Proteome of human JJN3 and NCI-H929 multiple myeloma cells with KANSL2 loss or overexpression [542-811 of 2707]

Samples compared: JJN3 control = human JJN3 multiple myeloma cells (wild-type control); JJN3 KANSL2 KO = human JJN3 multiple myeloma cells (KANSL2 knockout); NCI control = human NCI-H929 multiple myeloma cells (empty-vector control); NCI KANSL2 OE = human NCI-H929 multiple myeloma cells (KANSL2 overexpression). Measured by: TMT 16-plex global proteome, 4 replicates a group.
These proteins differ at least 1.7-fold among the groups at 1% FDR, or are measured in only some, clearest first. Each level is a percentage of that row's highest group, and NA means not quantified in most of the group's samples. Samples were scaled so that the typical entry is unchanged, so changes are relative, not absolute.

gene	accession	name	JJN3 control	JJN3 KANSL2 KO	NCI control	NCI KANSL2 OE
HMGN5	P82970	High mobility group nucleosome-binding domain-containing protein 5	100	88	55	31
KARS1	Q15046	Lysine--tRNA ligase	88	100	29	28
IDI1	Q13907	Isopentenyl-diphosphate Delta-isomerase 1	78	100	31	33
BLNK	Q8WV28	B-cell linker protein	86	100	26	25
CYLD	Q9NQC7	Ubiquitin carboxyl-terminal hydrolase CYLD	100	95	36	35
CES3	Q6UWW8	Carboxylesterase 3	37	26	97	100
PALLD	Q8WX93	Palladin	77	100	29	26
ATP6V1G2	O95670	V-type proton ATPase subunit G 2	100	63	32	23
APP	P05067	Amyloid-beta precursor protein	78	100	30	27
MARK1	Q9P0L2	Serine/threonine-protein kinase MARK1	30	26	100	75
EVI5L	Q96CN4	EVI5-like protein	38	32	100	93
FN3K	Q9H479	Fructosamine-3-kinase	34	31	100	90
PLEKHO1	Q53GL0	Pleckstrin homology domain-containing family O member 1	72	100	29	31
LRRN1	Q6UXK5	Leucine-rich repeat neuronal protein 1	79	100	25	26
L1RE1	Q9UN81	LINE-1 retrotransposable element ORF1 protein	34	33	100	75
SLC15A4	Q8N697	Solute carrier family 15 member 4	90	100	35	32
CPQ	Q9Y646	Carboxypeptidase Q	100	92	29	26
APBB1	O00213	Amyloid beta precursor protein binding family B member 1	35	32	99	100
IDUA	P35475	Alpha-L-iduronidase	30	28	100	80
LDLR	P01130	Low-density lipoprotein receptor	31	35	87	100
CHCHD2/CHCHD2P9	Q9Y6H1	Coiled-coil-helix-coiled-coil-helix domain-containing protein 2	39	35	90	100
BMF	Q96LC9	Bcl-2-modifying factor	93	100	31	23
FNBP1L	Q5T0N5	Formin-binding protein 1-like	95	100	35	34
B2M	P61769	Beta-2-microglobulin	70	100	30	24
FERMT1	Q9BQL6	Fermitin family homolog 1	100	86	36	34
SVIP	Q8NHG7	Small VCP/p97-interacting protein	99	100	36	35
CD70	P32970	CD70 antigen	89	100	28	28
FASTKD1	Q53R41	FAST kinase domain-containing protein 1, mitochondrial	37	35	89	100
DR1	Q01658	Protein Dr1	84	100	34	30
CYB5B	O43169	Cytochrome b5 type B	100	88	24	29
STARD5	Q9NSY2	StAR-related lipid transfer protein 5	70	100	31	31
TERF2	Q15554	Telomeric repeat-binding factor 2	89	100	35	34
ZNF8	P17098	Zinc finger protein 8	100	92	34	27
PBXIP1	Q96AQ6	Pre-B-cell leukemia transcription factor-interacting protein 1	35	40	100	87
TCF3	X6REB3	Transcription factor E2-alpha	33	40	99	100
CNDP2	Q96KP4	Cytosolic non-specific dipeptidase	88	100	40	33
PPP2R1B	P30154	Serine/threonine-protein phosphatase 2A 65 kDa regulatory subunit A beta isoform	36	37	96	100
AK1	P00568	Adenylate kinase isoenzyme 1	20	19	88	100
FMNL3	Q8IVF7	Formin-like protein 3	83	100	23	21
TPPP	O94811	Tubulin polymerization-promoting protein	29	41	100	97
IGFLR1	Q9H665	IGF-like family receptor 1	52	100	33	27
ZFP36L1	Q07352	mRNA decay activator protein ZFP36L1	100	79	34	31
CDKN1A	P38936	Cyclin-dependent kinase inhibitor 1	20	25	100	90
STXBP6	Q8NFX7	Syntaxin-binding protein 6	32	32	99	100
FAM43A	Q8N2R8	Protein FAM43A	30	33	89	100
GFPT1	Q06210	Glutamine--fructose-6-phosphate aminotransferase [isomerizing] 1	36	36	97	100
PHF21A	Q96BD5	PHD finger protein 21A	100	91	39	35
PIK3C2A	O00443	Phosphatidylinositol 4-phosphate 3-kinase C2 domain-containing subunit alpha	36	37	95	100
FOSL2	P15408	Fos-related antigen 2	29	30	99	100
ANKRD22	Q5VYY1	Ankyrin repeat domain-containing protein 22	100	90	21	21
FAIM	Q9NVQ4	Fas apoptotic inhibitory molecule 1	75	100	32	31
EXOC6B	Q9Y2D4	Exocyst complex component 6B	37	34	100	91
CCDC149	Q6ZUS6	Coiled-coil domain-containing protein 149	29	33	100	100
TMEM51	Q9NW97	Transmembrane protein 51	33	30	100	99
RCN3	Q96D15	Reticulocalbin-3	32	32	97	100
RBFA	Q8N0V3	Putative ribosome-binding factor A, mitochondrial	100	91	36	33
CIAPIN1	Q6FI81	Anamorsin	88	100	31	30
KIF13B	Q9NQT8	Kinesin-like protein KIF13B	36	36	100	97
ERLEC1	Q96DZ1	Endoplasmic reticulum lectin 1	36	37	100	95
NT5C	Q8TCD5	5'(3')-deoxyribonucleotidase, cytosolic type	90	100	32	30
NCKAP1L	P55160	Nck-associated protein 1-like	29	30	100	69
SPR	P35270	Sepiapterin reductase	39	34	98	100
PCLAF	Q15004	PCNA-associated factor	57	100	23	31
FAM133A	Q8N9E0	Protein FAM133A	33	37	100	90
TRAF3	Q13114	TNF receptor-associated factor 3	92	100	36	35
ERGIC1	Q969X5	Endoplasmic reticulum-Golgi intermediate compartment protein 1	35	36	100	98
TNRC18	O15417	Trinucleotide repeat-containing gene 18 protein	88	100	38	35
NUDT12	Q9BQG2	NAD-capped RNA hydrolase NUDT12	100	62	29	29
ERO1B	Q86YB8	ERO1-like protein beta	32	34	100	97
MAP4	E7EVA0	Microtubule-associated protein	75	100	38	35
SLC16A10	Q8TF71	Monocarboxylate transporter 10	79	100	32	34
ASNS	P08243	Asparagine synthetase [glutamine-hydrolyzing]	35	33	100	99
DNAJB4	Q9UDY4	DnaJ homolog subfamily B member 4	85	100	38	31
SDSL	Q96GA7	Serine dehydratase-like	32	32	100	92
EPB41L4B	Q9H329	Band 4.1-like protein 4B	36	34	94	100
MOV10	Q9HCE1	Helicase MOV-10	100	80	36	36
ARSA	P15289	Arylsulfatase A	44	33	100	98
IGFBP3	P17936	Insulin-like growth factor-binding protein 3	77	100	32	24
FOXA3/FOXA1	P55318	Hepatocyte nuclear factor 3-gamma	100	88	28	28
TAGLN	Q01995	Transgelin	21	22	100	89
RENBP	P51606	N-acylglucosamine 2-epimerase	30	30	82	100
PEDS1	A5PLL7	Plasmanylethanolamine desaturase 1	31	30	83	100
FAT1	Q14517	Protocadherin Fat 1	72	100	36	35
FDX1	P10109	Adrenodoxin, mitochondrial	37	30	96	100
EPHX1	P07099	Epoxide hydrolase 1	32	31	96	100
SAMSN1	Q9NSI8	SAM domain-containing protein SAMSN-1	100	80	32	31
LAPTM5	Q13571	Lysosomal-associated transmembrane protein 5	51	100	20	21
GINS2	Q9Y248	DNA replication complex GINS protein PSF2	100	88	35	38
PTP4A2	Q12974	Protein tyrosine phosphatase type IVA 2	88	100	35	36
TAS1R3	Q7RTX0	Taste receptor type 1 member 3	29	31	100	99
B4GALT4	O60513	Beta-1,4-galactosyltransferase 4	42	25	100	96
SPN	P16150	Leukosialin	34	34	100	89
B4GALT1	P15291	Beta-1,4-galactosyltransferase 1	36	32	98	100
CAND2	O75155	Cullin-associated NEDD8-dissociated protein 2	37	32	100	99
PALD1	Q9ULE6	Paladin	95	100	37	38
H1-6	P22492	Histone H1t	31	34	100	100
TYMP	P19971	Thymidine phosphorylase	32	33	100	86
MTCL2	O94964	Microtubule cross-linking factor 2	35	35	97	100
AKIP1	Q9NQ31	A-kinase-interacting protein 1	39	26	85	100
JAM3	Q9BX67	Junctional adhesion molecule C	25	26	86	100
ZCCHC3	Q9NUD5	Zinc finger CCHC domain-containing protein 3	98	100	38	35
VWA5A	O00534	von Willebrand factor A domain-containing protein 5A	30	31	99	100
GDI1	P31150	Rab GDP dissociation inhibitor alpha	30	34	100	92
DNAJC21	Q5F1R6	DnaJ homolog subfamily C member 21	94	100	37	37
CPT1A	P50416	Carnitine O-palmitoyltransferase 1, liver isoform	90	100	37	41
TGFB1	P01137	Transforming growth factor beta-1 proprotein	73	100	33	34
SLC6A6	P31641	Sodium- and chloride-dependent taurine transporter	86	100	31	31
ZFP92	A6NM28	Zinc finger protein 92 homolog	29	33	96	100
MINDY4	Q4G0A6	Probable ubiquitin carboxyl-terminal hydrolase MINDY-4	36	31	91	100
C1orf21	Q9H246	Uncharacterized protein C1orf21	27	34	100	61
CFAP418	Q96NL8	Cilia- and flagella-associated protein 418	100	83	29	29
VAV3	Q9UKW4	Guanine nucleotide exchange factor VAV3	100	99	33	34
UBE2E3	Q969T4	Ubiquitin-conjugating enzyme E2 E3	29	27	100	85
ZNF316	A6NFI3	Zinc finger protein 316	95	100	33	33
ATL2	Q8NHH9	Atlastin-2	39	38	94	100
EEF1D	P29692	Elongation factor 1-delta	86	100	32	31
CD44	P16070	CD44 antigen	35	38	100	100
PDLIM3	Q53GG5	PDZ and LIM domain protein 3	33	48	100	83
MTMR10	Q9NXD2	Myotubularin-related protein 10	100	100	37	34
ARHGEF3	Q9NR81	Rho guanine nucleotide exchange factor 3	76	100	29	30
GALC	P54803	Galactocerebrosidase	45	33	100	97
TSPAN9	O75954	Tetraspanin-9	31	29	100	94
INPP4A	Q96PE3	Inositol polyphosphate-4-phosphatase type I A	37	35	100	96
PPM1E	Q8WY54	Protein phosphatase 1E	28	26	100	70
AIFM1	O95831	Apoptosis-inducing factor 1, mitochondrial	37	40	100	93
CHN2	P52757	Beta-chimaerin	93	100	36	33
KPNA2	P52292	Importin subunit alpha-1	76	100	28	32
WARS1	P23381	Tryptophan--tRNA ligase, cytoplasmic	35	35	100	89
SLC25A4	P12235	ADP/ATP translocase 1	35	28	100	91
YAP1	P46937	Transcriptional coactivator YAP1	30	32	100	96
INPP5A	Q14642	Inositol polyphosphate-5-phosphatase A	35	35	100	100
DNAJC15	Q9Y5T4	DnaJ homolog subfamily C member 15	78	100	28	30
ABLIM2	Q6H8Q1	Actin-binding LIM protein 2	24	25	90	100
RALGAPA2	Q2PPJ7	Ral GTPase-activating protein subunit alpha-2	95	100	34	37
CASP10	Q92851	Caspase-10	38	40	100	98
FPGT	O14772	Fucose-1-phosphate guanylyltransferase	51	33	86	100
HCCS	P53701	Holocytochrome c-type synthase	35	36	95	100
AFAP1	Q8N556	Actin filament-associated protein 1	28	33	100	97
NUTF2	P61970	Nuclear transport factor 2	86	100	33	29
FOXRED1	Q96CU9	FAD-dependent oxidoreductase domain-containing protein 1	46	36	100	96
IGSF3	O75054	Immunoglobulin superfamily member 3	34	32	100	99
PHLDB3	Q6NSJ2	Pleckstrin homology-like domain family B member 3	43	36	100	90
TMEM205	Q6UW68	Transmembrane protein 205	44	34	94	100
ITGAL	P20701	Integrin alpha-L	100	99	40	37
CLGN	O14967	Calmegin	40	36	100	85
IVD	P26440	Isovaleryl-CoA dehydrogenase, mitochondrial	28	32	100	97
AKR1A1	P14550	Aldo-keto reductase family 1 member A1	81	100	42	35
SGMS1	Q86VZ5	Phosphatidylcholine:ceramide cholinephosphotransferase 1	73	100	29	27
IRF9	Q00978	Interferon regulatory factor 9	37	51	100	94
LIMK1	P53667	LIM domain kinase 1	38	32	97	100
OSGEPL1	Q9H4B0	tRNA N6-adenosine threonylcarbamoyltransferase, mitochondrial	36	31	100	100
CCDC71L	Q8N9Z2	Coiled-coil domain-containing protein 71L	36	32	94	100
CORO1B	Q9BR76	Coronin-1B	52	36	100	94
FADS2	O95864	Acyl-CoA 6-desaturase	96	100	31	36
LONP1	P36776	Lon protease homolog, mitochondrial	37	36	100	90
HLA-B	P01889	HLA class I histocompatibility antigen, B alpha chain	85	100	39	29
MGST3	O14880	Glutathione S-transferase 3, mitochondrial	38	35	99	100
CD276	Q5ZPR3	CD276 antigen	31	34	90	100
GINS4	Q9BRT9	DNA replication complex GINS protein SLD5	100	85	33	40
HLA-F	P30511	HLA class I histocompatibility antigen, alpha chain F	100	92	33	30
KLHL29	Q96CT2	Kelch-like protein 29	26	29	96	100
RPP25	Q9BUL9	Ribonuclease P protein subunit p25	34	34	94	100
CEP41	Q9BYV8	Centrosomal protein of 41 kDa	44	34	99	100
FLNA	P21333	Filamin-A	71	100	35	36
LAX1	Q8IWV1	Lymphocyte transmembrane adapter 1	33	36	100	82
EOGT	Q5NDL2	EGF domain-specific O-linked N-acetylglucosamine transferase	100	91	37	40
YWHAZ	P63104	14-3-3 protein zeta/delta	81	100	38	33
CCDC88A	Q3V6T2	Girdin	39	38	100	98
GLMN	Q92990	Glomulin	96	100	39	38
KIF3A	Q9Y496	Kinesin-like protein KIF3A	45	37	95	100
TXNDC11	Q6PKC3	Thioredoxin domain-containing protein 11	38	41	95	100
CBX4	O00257	E3 SUMO-protein ligase CBX4	35	36	100	94
FKBP9	O95302	Peptidyl-prolyl cis-trans isomerase FKBP9	34	31	100	85
AP3B2	Q13367	AP-3 complex subunit beta-2	31	30	92	100
MAGEA10	P43363	Melanoma-associated antigen 10	27	29	100	98
HLTF	Q14527	Helicase-like transcription factor	100	79	35	36
NEMP1	O14524	Nuclear envelope integral membrane protein 1	40	38	100	98
PBLD	P30039	Phenazine biosynthesis-like domain-containing protein	100	78	36	32
CADM1	Q9BY67	Cell adhesion molecule 1	22	20	100	90
MTDH	Q86UE4	Protein LYRIC	38	46	100	83
PTPRF	P10586	Receptor-type tyrosine-protein phosphatase F	100	97	43	37
HSPA12A	O43301	Heat shock 70 kDa protein 12A	36	35	100	100
LAP3	P28838	Cytosol aminopeptidase	36	37	100	99
NAV1	Q8NEY1	Neuron navigator 1	37	37	100	92
ARHGAP26	Q9UNA1	Rho GTPase-activating protein 26	36	36	100	95
GAGE1/GAGE4/GAGE12F/…	P0DTW1	G antigen 1	25	25	100	86
HVCN1	Q96D96	Voltage-gated hydrogen channel 1	70	100	33	33
SGPP1	Q9BX95	Sphingosine-1-phosphate phosphatase 1	82	100	40	36
PLEKHF1	Q96S99	Pleckstrin homology domain-containing family F member 1	100	91	35	37
HMGN4	O00479	High mobility group nucleosome-binding domain-containing protein 4	100	99	40	23
UTP23	Q9BRU9	rRNA-processing protein UTP23 homolog	93	100	38	38
ACLY	P53396	ATP-citrate synthase	86	100	39	40
IST1	P53990	IST1 homolog	84	100	41	38
GNAI1	P63096	Guanine nucleotide-binding protein G(i) subunit alpha-1	34	32	100	76
HDAC9	Q9UKV0	Histone deacetylase 9	79	100	41	35
IPO4	Q8TEX9	Importin-4	94	100	38	42
SLC52A2	Q9HAB3	Solute carrier family 52, riboflavin transporter, member 2	74	100	28	31
ELP5	Q8TE02	Elongator complex protein 5	100	87	37	35
CYP20A1	Q6UW02	Cytochrome P450 20A1	36	41	90	100
CPEB4	Q17RY0	Cytoplasmic polyadenylation element-binding protein 4	35	42	100	99
CLYBL	Q8N0X4	Citramalyl-CoA lyase, mitochondrial	33	33	100	89
ARHGEF2	Q92974	Rho guanine nucleotide exchange factor 2	39	44	93	100
AHR	P35869	Aryl hydrocarbon receptor	86	100	31	31
ECHDC3	Q96DC8	Enoyl-CoA hydratase domain-containing protein 3, mitochondrial	33	35	100	91
MAP7	Q14244	Ensconsin	39	38	100	100
RHOH	Q15669	Rho-related GTP-binding protein RhoH	37	38	100	99
KHK	P50053	Ketohexokinase	33	38	92	100
MAP4K4	O95819	Mitogen-activated protein kinase kinase kinase kinase 4	31	33	90	100
ZNF595/ZNF519	Q8IYB9	Zinc finger protein 595	35	38	98	100
FAH	P16930	Fumarylacetoacetase	39	36	100	74
MTHFD2L	Q9H903	Bifunctional methylenetetrahydrofolate dehydrogenase/cyclohydrolase 2, mitochondrial	35	35	94	100
RAB31	Q13636	Ras-related protein Rab-31	34	39	100	96
STXBP3	O00186	Syntaxin-binding protein 3	100	92	41	39
GLOD4	Q9HC38	Glyoxalase domain-containing protein 4	95	100	43	39
RHEB	Q15382	GTP-binding protein Rheb	88	100	32	34
TXNRD3	Q86VQ6	Thioredoxin reductase 3	30	32	100	81
NUDT8	Q8WV74	Mitochondrial coenzyme A diphosphatase NUDT8	40	42	100	98
SIPA1L1	O43166	Signal-induced proliferation-associated 1-like protein 1	97	100	40	41
GNE	Q9Y223	Bifunctional UDP-N-acetylglucosamine 2-epimerase/N-acetylmannosamine kinase	45	38	96	100
CGN	Q9P2M7	Cingulin	80	100	38	48
FER	P16591	Tyrosine-protein kinase Fer	52	37	100	97
CCND2	P30279	G1/S-specific cyclin-D2	64	100	29	30
BBC3	Q9BXH1	Bcl-2-binding component 3, isoforms 1/2	100	76	34	30
DUSP23	Q9BVJ7	Dual specificity protein phosphatase 23	38	38	93	100
LRFN1	Q9P244	Leucine-rich repeat and fibronectin type III domain-containing protein 1	77	100	29	34
POC5	Q8NA72	Centrosomal protein POC5	45	39	94	100
KIAA0513	O60268	Uncharacterized protein KIAA0513	37	55	100	93
NDUFB2	O95178	NADH dehydrogenase [ubiquinone] 1 beta subcomplex subunit 2, mitochondrial	100	92	30	32
FHL2	Q14192	Four and a half LIM domains protein 2	95	100	21	20
RGL1	Q9NZL6	Ral guanine nucleotide dissociation stimulator-like 1	100	97	36	38
UBE2Z	Q9H832	Ubiquitin-conjugating enzyme E2 Z	93	100	42	40
TMSB4X	P62328	Thymosin beta-4	83	100	35	23
ITGB5	P18084	Integrin beta-5	91	100	41	40
GGH	Q92820	Gamma-glutamyl hydrolase	100	91	34	36
SLC27A3	Q5K4L6	Long-chain fatty acid transport protein 3	100	85	28	27
MPPED2/MPPED1	Q15777	Metallophosphoesterase MPPED2	32	39	100	97
TBL2	Q9Y4P3	Transducin beta-like protein 2	40	45	100	97
PCK2	Q16822	Phosphoenolpyruvate carboxykinase [GTP], mitochondrial	36	39	100	88
ASB2	Q96Q27	Ankyrin repeat and SOCS box protein 2	82	100	29	29
OBI1	Q5W0B1	ORC ubiquitin ligase 1	100	76	29	26
MAPKAPK2	P49137	MAP kinase-activated protein kinase 2	39	39	100	94
NFATC3	Q12968	Nuclear factor of activated T-cells, cytoplasmic 3	90	100	40	41
NAV2	Q8IVL1	Neuron navigator 2	32	33	100	81
MINDY1	Q8N5J2	Ubiquitin carboxyl-terminal hydrolase MINDY-1	82	100	48	36
PANK4	Q9NVE7	4'-phosphopantetheine phosphatase	41	40	100	87
MTX3	Q5HYI7	Metaxin-3	44	38	91	100
TDRD7	Q8NHU6	Tudor domain-containing protein 7	37	40	99	100
MAP3K6	O95382	Mitogen-activated protein kinase kinase kinase 6	35	36	100	91
UBE2J1	Q9Y385	Ubiquitin-conjugating enzyme E2 J1	33	38	100	94
NECTIN1	Q15223	Nectin-1	55	100	35	33
LSS	P48449	Lanosterol synthase	88	100	36	34
ALDOC	P09972	Fructose-bisphosphate aldolase C	86	100	40	35
ASPH	Q12797	Aspartyl/asparaginyl beta-hydroxylase	32	32	100	85
KIAA0930	Q6ICG6	Uncharacterized protein KIAA0930	31	28	100	91
HSPA4L	O95757	Heat shock 70 kDa protein 4L	81	100	40	40
ZMYM2	Q9UBW7	Zinc finger MYM-type protein 2	94	100	45	40
SLC20A1	Q8WUM9	Sodium-dependent phosphate transporter 1	86	100	38	46
GPX4	P36969	Phospholipid hydroperoxide glutathione peroxidase GPX4	39	40	96	100
PROS1	P07225	Vitamin K-dependent protein S	100	45	31	29
IFT27	Q9BW83	Intraflagellar transport protein 27 homolog	35	37	91	100
RAB8B	Q92930	Ras-related protein Rab-8B	100	78	40	34
GNA12	Q03113	Guanine nucleotide-binding protein subunit alpha-12	100	97	38	39
LCA5	Q86VQ0	Lebercilin	32	32	98	100
RAB3D	O95716	Ras-related protein Rab-3D	32	36	88	100
SLC44A2	Q8IWA5	Choline transporter-like protein 2	45	31	100	89
ARHGAP32	A7KAX9	Rho GTPase-activating protein 32	34	34	100	98
CCR10	P46092	C-C chemokine receptor type 10	64	100	42	34
CHKA	P35790	Choline kinase alpha	65	100	34	34
CD320	Q9NPF0	CD320 antigen	61	100	38	41
SPART	Q8N0X7	Spartin	99	100	42	41